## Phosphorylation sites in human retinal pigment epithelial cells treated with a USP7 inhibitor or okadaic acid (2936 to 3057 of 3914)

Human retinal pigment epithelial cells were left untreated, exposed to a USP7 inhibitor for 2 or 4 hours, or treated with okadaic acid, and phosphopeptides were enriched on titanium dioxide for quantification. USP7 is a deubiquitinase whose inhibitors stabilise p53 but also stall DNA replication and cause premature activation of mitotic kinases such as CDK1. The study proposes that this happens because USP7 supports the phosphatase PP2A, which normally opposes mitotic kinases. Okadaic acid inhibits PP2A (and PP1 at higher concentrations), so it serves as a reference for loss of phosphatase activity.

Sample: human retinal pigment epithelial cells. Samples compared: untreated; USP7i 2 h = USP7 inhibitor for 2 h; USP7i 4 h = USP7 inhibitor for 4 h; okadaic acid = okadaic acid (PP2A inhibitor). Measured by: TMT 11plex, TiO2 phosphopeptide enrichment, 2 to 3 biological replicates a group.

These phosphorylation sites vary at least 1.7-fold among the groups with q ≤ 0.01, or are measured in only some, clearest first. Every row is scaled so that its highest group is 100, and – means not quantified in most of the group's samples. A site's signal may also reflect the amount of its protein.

* TUBA1B/TUBA1A/TUBA3D/… S287 Tubulin alpha-1B chain [P68363] [untreated = 47, USP7i 2 h = 81, USP7i 4 h = 100, okadaic acid = 95]
* NFIC S279 Nuclear factor 1 C-type [P08651] [untreated = 63, USP7i 2 h = 57, USP7i 4 h = 54, okadaic acid = 100]
* ACIN1 S655 Apoptotic chromatin condensation inducer in the nucleus [Q9UKV3] [untreated = 100, USP7i 2 h = 67, USP7i 4 h = 49, okadaic acid = 63]
* ABCF3 S83 ATP-binding cassette sub-family F member 3 [Q9NUQ8] [untreated = 38, USP7i 2 h = 50, USP7i 4 h = 49, okadaic acid = 100]
* R3HCC1 S236 R3H and coiled-coil domain-containing protein 1 [Q9Y3T6] [untreated = 33, USP7i 2 h = 69, USP7i 4 h = 87, okadaic acid = 100]
* MKI67 T1869 Proliferation marker protein Ki-67 [P46013] [untreated = 60, USP7i 2 h = 52, USP7i 4 h = 58, okadaic acid = 100]
* GRB10 T422 Growth factor receptor-bound protein 10 [Q13322] [untreated = 45, USP7i 2 h = 87, USP7i 4 h = 100, okadaic acid = 80]
* CLASP1 S647 CLIP-associating protein 1 [Q7Z460] [untreated = 51, USP7i 2 h = 56, USP7i 4 h = 58, okadaic acid = 100]
* THRAP3 T918 Thyroid hormone receptor-associated protein 3 [Q9Y2W1] [untreated = 100, USP7i 2 h = 71, USP7i 4 h = 57, okadaic acid = 56]
* LMO7 S751 LIM domain only protein 7 [Q8WWI1] [untreated = 36, USP7i 2 h = 88, USP7i 4 h = 100, okadaic acid = 48]
* TANK S117 TRAF family member-associated NF-kappa-B activator [Q92844] [untreated = 52, USP7i 2 h = 82, USP7i 4 h = 100, okadaic acid = 74]
* BUD13 S354 BUD13 homolog [Q9BRD0] [untreated = 100, USP7i 2 h = 57, USP7i 4 h = 59, okadaic acid = 79]
* PLEC S4675 Plectin [Q15149] [untreated = 55, USP7i 2 h = 55, USP7i 4 h = 57, okadaic acid = 100]
* CTTN S447 Src substrate cortactin [Q14247] [untreated = 53, USP7i 2 h = 66, USP7i 4 h = 71, okadaic acid = 100]
* SF3B1 T227 Splicing factor 3B subunit 1 [O75533] [untreated = 65, USP7i 2 h = 56, USP7i 4 h = 55, okadaic acid = 100]
* CRYBG3 S395 Very large A-kinase anchor protein [Q68DQ2] [untreated = 93, USP7i 2 h = 57, USP7i 4 h = 51, okadaic acid = 100]
* PPP1R12A S507 Protein phosphatase 1 regulatory subunit 12A [O14974] [untreated = 53, USP7i 2 h = 63, USP7i 4 h = 89, okadaic acid = 100]
* MARK3 S643 MAP/microtubule affinity-regulating kinase 3 [P27448] [untreated = 67, USP7i 2 h = 57, USP7i 4 h = 44, okadaic acid = 100]
* SRSF8 S118 and/or S120 Serine/arginine-rich splicing factor 8 [Q9BRL6] [untreated = 100, USP7i 2 h = 72, USP7i 4 h = 76, okadaic acid = 33]
* SPNS1 T24 Protein spinster homolog 1 [Q9H2V7] [untreated = 49, USP7i 2 h = 70, USP7i 4 h = 100, okadaic acid = 95]
* RFC1 S311 Replication factor C subunit 1 [P35251] [untreated = 100, USP7i 2 h = 70, USP7i 4 h = 71, okadaic acid = 52]
* YEATS2 S120 YEATS domain-containing protein 2 [Q9ULM3] [untreated = 52, USP7i 2 h = 100, USP7i 4 h = 92, okadaic acid = 68]
* RETREG3 S320 Reticulophagy regulator 3 [Q86VR2] [untreated = 100, USP7i 2 h = 58, USP7i 4 h = 61, okadaic acid = 53]
* ZBTB38 S130 Zinc finger and BTB domain-containing protein 38 [Q8NAP3] [untreated = 100, USP7i 2 h = 53, USP7i 4 h = 42, okadaic acid = 78]
* SORBS3 S395 Vinexin [O60504] [untreated = 49, USP7i 2 h = 100, USP7i 4 h = 78, okadaic acid = 96]
* MYO9B T1346 Unconventional myosin-IXb [Q13459] [untreated = 53, USP7i 2 h = 100, USP7i 4 h = 84, okadaic acid = 71]
* CLIP1 S195 CAP-Gly domain-containing linker protein 1 [P30622] [untreated = 56, USP7i 2 h = 52, USP7i 4 h = 66, okadaic acid = 100]
* ZBTB21 S345 Zinc finger and BTB domain-containing protein 21 [Q9ULJ3] [untreated = 100, USP7i 2 h = 93, USP7i 4 h = 91, okadaic acid = 54]
* TCOF1 S381 Treacle protein [Q13428] [untreated = 100, USP7i 2 h = 66, USP7i 4 h = 57, okadaic acid = 70]
* RFC1 S190 Replication factor C subunit 1 [P35251] [untreated = 51, USP7i 2 h = 81, USP7i 4 h = 100, okadaic acid = 64]
* ANLN S276 Anillin [Q9NQW6] [untreated = 56, USP7i 2 h = 84, USP7i 4 h = 100, okadaic acid = 52]
* PLS3 S339 Plastin-3 [P13797] [untreated = 44, USP7i 2 h = 48, USP7i 4 h = 45, okadaic acid = 100]
* CCNY S324 Cyclin-Y [Q8ND76] [untreated = 100, USP7i 2 h = 67, USP7i 4 h = 53, okadaic acid = 49]
* PABPC1/PABPC3 S629 Polyadenylate-binding protein 1 [P11940] [untreated = 49, USP7i 2 h = 63, USP7i 4 h = 65, okadaic acid = 100]
* SLC20A1 S269 Sodium-dependent phosphate transporter 1 [Q8WUM9] [untreated = 100, USP7i 2 h = 57, USP7i 4 h = 53, okadaic acid = 66]
* HSF1 T369 Heat shock factor protein 1 [Q00613] [untreated = 100, USP7i 2 h = 63, USP7i 4 h = 53, okadaic acid = 68]
* PI4KB S256 Phosphatidylinositol 4-kinase beta [Q9UBF8] [untreated = 61, USP7i 2 h = 52, USP7i 4 h = 49, okadaic acid = 100]
* SHROOM1 S188 Protein Shroom1 [Q2M3G4] [untreated = 50, USP7i 2 h = 47, USP7i 4 h = 58, okadaic acid = 100]
* PARN S623 Poly(A)-specific ribonuclease PARN [O95453] [untreated = 44, USP7i 2 h = 77, USP7i 4 h = 95, okadaic acid = 100]
* PAK4 T207 Serine/threonine-protein kinase PAK 4 [O96013] [untreated = 80, USP7i 2 h = 61, USP7i 4 h = 49, okadaic acid = 100]
* CEP89 S580 Centrosomal protein of 89 kDa [Q96ST8] [untreated = 100, USP7i 2 h = 43, USP7i 4 h = 64, okadaic acid = 45]
* MAP1B T851 Microtubule-associated protein 1B [P46821] [untreated = 97, USP7i 2 h = 100, USP7i 4 h = 88, okadaic acid = 56]
* SLC7A11 T9 Cystine/glutamate transporter [Q9UPY5] [untreated = 42, USP7i 2 h = 59, USP7i 4 h = 100, okadaic acid = 59]
* STX4 S117 Syntaxin-4 [Q12846] [untreated = 84, USP7i 2 h = 70, USP7i 4 h = 57, okadaic acid = 100]
* SRRM2 S1483 Serine/arginine repetitive matrix protein 2 [Q9UQ35] [untreated = 100, USP7i 2 h = 57, USP7i 4 h = 54, okadaic acid = 73]
* PATL1 T194 Protein PAT1 homolog 1 [Q86TB9] [untreated = 53, USP7i 2 h = 60, USP7i 4 h = 65, okadaic acid = 100]
* FHOD1 S523 FH1/FH2 domain-containing protein 1 [Q9Y613] [untreated = 51, USP7i 2 h = 80, USP7i 4 h = 100, okadaic acid = 66]
* MAP1B S1625 Microtubule-associated protein 1B [P46821] [untreated = 40, USP7i 2 h = 59, USP7i 4 h = 100, okadaic acid = 44]
* SMC3 S1065 Structural maintenance of chromosomes protein 3 [Q9UQE7] [untreated = 54, USP7i 2 h = 72, USP7i 4 h = 100, okadaic acid = 52]
* HSPA4 S76 Heat shock 70 kDa protein 4 [P34932] [untreated = 53, USP7i 2 h = 78, USP7i 4 h = 100, okadaic acid = 64]
* EXOC1 S473 Exocyst complex component 1 [Q9NV70] [untreated = 48, USP7i 2 h = 56, USP7i 4 h = 51, okadaic acid = 100]
* LMO7 S246 LIM domain only protein 7 [Q8WWI1] [untreated = 100, USP7i 2 h = 93, USP7i 4 h = 81, okadaic acid = 56]
* SNTB1 S87 Beta-1-syntrophin [Q13884] [untreated = 55, USP7i 2 h = 54, USP7i 4 h = 54, okadaic acid = 100]
* CEP57 S53 Centrosomal protein of 57 kDa [Q86XR8] [untreated = 86, USP7i 2 h = 75, USP7i 4 h = 100, okadaic acid = 51]
* MTMR4 S629 Phosphatidylinositol-3,5-bisphosphate 3-phosphatase MTMR4 [Q9NYA4] [untreated = 100, USP7i 2 h = 53, USP7i 4 h = 46, okadaic acid = 70]
* MAP1B S1144 Microtubule-associated protein 1B [P46821] [untreated = 100, USP7i 2 h = 80, USP7i 4 h = 69, okadaic acid = 53]
* STXBP1 S594 Syntaxin-binding protein 1 [P61764] [untreated = 69, USP7i 2 h = 81, USP7i 4 h = 100, okadaic acid = 54]
* MAP2K3/MAP2K6 Y214 Dual specificity mitogen-activated protein kinase kinase 3 [P46734] [untreated = 41, USP7i 2 h = 100, USP7i 4 h = 86, okadaic acid = 56]
* RAB11FIP5 S224 Rab11 family-interacting protein 5 [Q9BXF6] [untreated = 53, USP7i 2 h = 42, USP7i 4 h = 56, okadaic acid = 100]
* EXOC8 S19 Exocyst complex component 8 [Q8IYI6] [untreated = 100, USP7i 2 h = 77, USP7i 4 h = 55, okadaic acid = 100]
* CDC42BPA S1651 Serine/threonine-protein kinase MRCK alpha [Q5VT25] [untreated = 83, USP7i 2 h = 100, USP7i 4 h = 86, okadaic acid = 53]
* PIK3R4 S865 Phosphoinositide 3-kinase regulatory subunit 4 [Q99570] [untreated = 54, USP7i 2 h = 58, USP7i 4 h = 53, okadaic acid = 100]
* RTN3 S591 Reticulon-3 [O95197] [untreated = 48, USP7i 2 h = 51, USP7i 4 h = 47, okadaic acid = 100]
* AKAP13 S2498 A-kinase anchor protein 13 [Q12802] [untreated = 55, USP7i 2 h = 92, USP7i 4 h = 97, okadaic acid = 100]
* PARN S557 Poly(A)-specific ribonuclease PARN [O95453] [untreated = 49, USP7i 2 h = 71, USP7i 4 h = 67, okadaic acid = 100]
* GTF3C2 S282 General transcription factor 3C polypeptide 2 [Q8WUA4] [untreated = 54, USP7i 2 h = 82, USP7i 4 h = 100, okadaic acid = 54]
* LIMA1 S362 LIM domain and actin-binding protein 1 [Q9UHB6] [untreated = 100, USP7i 2 h = 100, USP7i 4 h = 99, okadaic acid = 57]
* ENSA/ARPP19 S67 Alpha-endosulfine [O43768] [untreated = 100, USP7i 2 h = 56, USP7i 4 h = 52, okadaic acid = 46]
* PHRF1 S867 PHD and RING finger domain-containing protein 1 [Q9P1Y6] [untreated = 100, USP7i 2 h = 70, USP7i 4 h = 63, okadaic acid = 57]
* POLR2C S124 DNA-directed RNA polymerase II subunit RPB3 [P19387] [untreated = 54, USP7i 2 h = 73, USP7i 4 h = 100, okadaic acid = 61]
* BIRC6 S3578 Dual E2 ubiquitin-conjugating enzyme/E3 ubiquitin-protein ligase BIRC6 [Q9NR09] [untreated = 49, USP7i 2 h = 67, USP7i 4 h = 64, okadaic acid = 100]
* CLCN7 S801 H(+)/Cl(-) exchange transporter 7 [P51798] [untreated = 43, USP7i 2 h = 45, USP7i 4 h = 43, okadaic acid = 100]
* ADD2 S619 Beta-adducin [P35612] [untreated = 54, USP7i 2 h = 93, USP7i 4 h = 100, okadaic acid = 91]
* FMN2 S295 Formin-2 [Q9NZ56] [untreated = 100, USP7i 2 h = 93, USP7i 4 h = 87, okadaic acid = 47]
* SPEN T1258 Msx2-interacting protein [Q96T58] [untreated = 50, USP7i 2 h = 73, USP7i 4 h = 70, okadaic acid = 100]
* LMNB2 S420 Lamin-B2 [Q03252] [untreated = 99, USP7i 2 h = 62, USP7i 4 h = 57, okadaic acid = 100]
* H1-4 S187 Histone H1.4 [P10412] [untreated = 100, USP7i 2 h = 65, USP7i 4 h = 63, okadaic acid = 57]
* NUCKS1 T177 Nuclear ubiquitous casein and cyclin-dependent kinase substrate 1 [Q9H1E3] [untreated = 100, USP7i 2 h = 71, USP7i 4 h = 47, okadaic acid = 73]
* MICALL1 T467 MICAL-like protein 1 [Q8N3F8] [untreated = 60, USP7i 2 h = 47, USP7i 4 h = 55, okadaic acid = 100]
* ALDOA T49 Fructose-bisphosphate aldolase A [P04075] [untreated = 54, USP7i 2 h = 83, USP7i 4 h = 100, okadaic acid = 74]
* ZC3H13 S1208 Zinc finger CCCH domain-containing protein 13 [Q5T200] [untreated = 77, USP7i 2 h = 78, USP7i 4 h = 100, okadaic acid = 44]
* RBBP6 S1625 E3 ubiquitin-protein ligase RBBP6 [Q7Z6E9] [untreated = 48, USP7i 2 h = 59, USP7i 4 h = 53, okadaic acid = 100]
* SYNJ2 T1212 Synaptojanin-2 [O15056] [untreated = 50, USP7i 2 h = 48, USP7i 4 h = 49, okadaic acid = 100]
* CDCA8 S154 Borealin [Q53HL2] [untreated = 53, USP7i 2 h = 70, USP7i 4 h = 100, okadaic acid = 94]
* CTTNBP2NL S481 CTTNBP2 N-terminal-like protein [Q9P2B4] [untreated = 100, USP7i 2 h = 81, USP7i 4 h = 62, okadaic acid = 46]
* BCAR3 S383 Breast cancer anti-estrogen resistance protein 3 [O75815] [untreated = 52, USP7i 2 h = 99, USP7i 4 h = 100, okadaic acid = 79]
* FKBP15 S346 FK506-binding protein 15 [Q5T1M5] [untreated = 68, USP7i 2 h = 57, USP7i 4 h = 53, okadaic acid = 100]
* MPRIP S891 Myosin phosphatase Rho-interacting protein [Q6WCQ1] [untreated = 53, USP7i 2 h = 81, USP7i 4 h = 100, okadaic acid = 88]
* CTTNBP2NL T490 CTTNBP2 N-terminal-like protein [Q9P2B4] [untreated = 100, USP7i 2 h = 92, USP7i 4 h = 82, okadaic acid = 50]
* PLEKHA5 S937 Pleckstrin homology domain-containing family A member 5 [Q9HAU0] [untreated = 57, USP7i 2 h = 82, USP7i 4 h = 100, okadaic acid = 89]
* STAM2 S177 Signal transducing adapter molecule 2 [O75886] [untreated = 51, USP7i 2 h = 53, USP7i 4 h = 46, okadaic acid = 100]
* LRIG1 S1069 Leucine-rich repeats and immunoglobulin-like domains protein 1 [Q96JA1] [untreated = 100, USP7i 2 h = 57, USP7i 4 h = 56, okadaic acid = 81]
* DBNL T270 Drebrin-like protein [Q9UJU6] [untreated = 51, USP7i 2 h = 63, USP7i 4 h = 100, okadaic acid = 90]
* ARHGEF12 T736 Rho guanine nucleotide exchange factor 12 [Q9NZN5] [untreated = 84, USP7i 2 h = 57, USP7i 4 h = 67, okadaic acid = 100]
* RSL1D1 S474 Ribosomal L1 domain-containing protein 1 [O76021] [untreated = 33, USP7i 2 h = 76, USP7i 4 h = 100, okadaic acid = 57]
* DAB2IP S910 Disabled homolog 2-interacting protein [Q5VWQ8] [untreated = 51, USP7i 2 h = 78, USP7i 4 h = 74, okadaic acid = 100]
* ZC3H18 T796 Zinc finger CCCH domain-containing protein 18 [Q86VM9] [untreated = 53, USP7i 2 h = 60, USP7i 4 h = 46, okadaic acid = 100]
* MVB12A S170 Multivesicular body subunit 12A [Q96EY5] [untreated = 52, USP7i 2 h = 61, USP7i 4 h = 75, okadaic acid = 100]
* BPTF S1300 Nucleosome-remodeling factor subunit BPTF [Q12830] [untreated = 66, USP7i 2 h = 90, USP7i 4 h = 100, okadaic acid = 55]
* BNC2 S403 Zinc finger protein basonuclin-2 [Q6ZN30] [untreated = 100, USP7i 2 h = 63, USP7i 4 h = 53, okadaic acid = 76]
* USP8 S434 Ubiquitin carboxyl-terminal hydrolase 8 [P40818] [untreated = 39, USP7i 2 h = 41, USP7i 4 h = 52, okadaic acid = 100]
* MAP4 S440 Microtubule-associated protein 4 [P27816] [untreated = 55, USP7i 2 h = 78, USP7i 4 h = 97, okadaic acid = 100]
* CCDC124 S141 Coiled-coil domain-containing protein 124 [Q96CT7] [untreated = 47, USP7i 2 h = 77, USP7i 4 h = 66, okadaic acid = 100]
* LLGL1 S420 Lethal(2) giant larvae protein homolog 1 [Q15334] [untreated = 80, USP7i 2 h = 72, USP7i 4 h = 100, okadaic acid = 42]
* SF3B2 T311 Splicing factor 3B subunit 2 [Q13435] [untreated = 100, USP7i 2 h = 89, USP7i 4 h = 69, okadaic acid = 56]
* CFL2 S3 Cofilin-2 [Q9Y281] [untreated = 56, USP7i 2 h = 69, USP7i 4 h = 100, okadaic acid = 41]
* WDHD1 S333 WD repeat and HMG-box DNA-binding protein 1 [O75717] [untreated = 47, USP7i 2 h = 71, USP7i 4 h = 95, okadaic acid = 100]
* CCDC9B S55 Coiled-coil domain-containing protein 9B [Q6ZUT6] [untreated = 57, USP7i 2 h = 76, USP7i 4 h = 97, okadaic acid = 100]
* YTHDC1 S120 YTH domain-containing protein 1 [Q96MU7] [untreated = 100, USP7i 2 h = 57, USP7i 4 h = 49, okadaic acid = 75]
* TACC1 S248 Transforming acidic coiled-coil-containing protein 1 [O75410] [untreated = 53, USP7i 2 h = 55, USP7i 4 h = 47, okadaic acid = 100]
* FRMD6 S544 FERM domain-containing protein 6 [Q96NE9] [untreated = 100, USP7i 2 h = 61, USP7i 4 h = 54, okadaic acid = 58]
* LRBA S1488 Lipopolysaccharide-responsive and beige-like anchor protein [P50851] [untreated = 54, USP7i 2 h = 100, USP7i 4 h = 86, okadaic acid = 84]
* LEMD2 S499 LEM domain-containing protein 2 [Q8NC56] [untreated = 100, USP7i 2 h = 74, USP7i 4 h = 79, okadaic acid = 57]
* RILPL1 S358 RILP-like protein 1 [Q5EBL4] [untreated = 41, USP7i 2 h = 68, USP7i 4 h = 100, okadaic acid = 92]
* MAP1B T837 Microtubule-associated protein 1B [P46821] [untreated = 94, USP7i 2 h = 100, USP7i 4 h = 80, okadaic acid = 54]
* LIMA1 S583 LIM domain and actin-binding protein 1 [Q9UHB6] [untreated = 53, USP7i 2 h = 90, USP7i 4 h = 100, okadaic acid = 80]
* CAVIN1 S389 Caveolae-associated protein 1 [Q6NZI2] [untreated = 100, USP7i 2 h = 70, USP7i 4 h = 56, okadaic acid = 49]
* INCENP S148 Inner centromere protein [Q9NQS7] [untreated = 52, USP7i 2 h = 76, USP7i 4 h = 100, okadaic acid = 63]
* ACTB/POTEE/POTEF/… S33 Actin, cytoplasmic 1 [P60709] [untreated = 37, USP7i 2 h = 53, USP7i 4 h = 100, okadaic acid = 46]
* ANKS1A S647 Ankyrin repeat and SAM domain-containing protein 1A [Q92625] [untreated = 100, USP7i 2 h = 51, USP7i 4 h = 64, okadaic acid = 82]
* RPL26/RPL26L1 S12 Large ribosomal subunit protein uL24 [P61254] [untreated = 48, USP7i 2 h = 69, USP7i 4 h = 100, okadaic acid = 45]
* MELK S336 Maternal embryonic leucine zipper kinase [Q14680] [untreated = 43, USP7i 2 h = 46, USP7i 4 h = 43, okadaic acid = 100]